Polar metabolites in human SEM leukemia cells treated with the copper chelator BCS, with or without inosine and uridine

SEM is a human B-cell acute lymphoblastic leukemia line. The cells were grown with bathocuproinedisulfonic acid (BCS), a membrane-impermeant chelator that strips copper from the medium, with 100 µM each of inosine and uridine, with both, or with neither. Copper is needed by cytochrome c oxidase (complex IV), so depletion impairs respiration. Respiration in turn supports aspartate and pyrimidine synthesis, and the nucleosides can feed purine and pyrimidine salvage.

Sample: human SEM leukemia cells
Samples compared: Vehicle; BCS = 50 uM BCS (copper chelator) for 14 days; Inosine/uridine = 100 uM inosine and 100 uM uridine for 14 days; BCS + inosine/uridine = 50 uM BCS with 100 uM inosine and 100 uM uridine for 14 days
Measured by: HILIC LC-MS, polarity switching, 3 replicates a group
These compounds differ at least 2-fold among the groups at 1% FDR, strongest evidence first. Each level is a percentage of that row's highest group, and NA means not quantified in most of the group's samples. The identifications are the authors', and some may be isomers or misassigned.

name	Vehicle	BCS	Inosine/uridine	BCS + inosine/uridine
IMP	9	60	42	100
Glycerol 3-phosphate	21	100	15	100
UMP	7	31	34	100
Succinyl-CoA	100	21	89	21
UDP-glucuronic acid	56	26	100	53
Sedoheptulose 7-phosphate	29	89	26	100
Dihydroxyacetone phosphate	31	100	27	79
UDP	37	31	75	100
UTP	61	28	100	84
Hypoxanthine	36	31	74	100
Aspartic acid	100	37	88	38
CTP	66	32	100	86
CDP	40	36	75	100
NADH	47	100	46	98
AMP	42	93	47	100
GMP	54	100	24	94
Cystathionine	100	41	70	44

Aspartic acid drops sharply with BCS and is not restored by the nucleosides, which fits the known dependence of aspartate synthesis on mitochondrial respiration. NADH and glycerol 3-phosphate are higher in both BCS groups, suggesting a more reduced NAD pool. UTP and CTP fall with BCS alone and return toward control levels when inosine and uridine are supplied.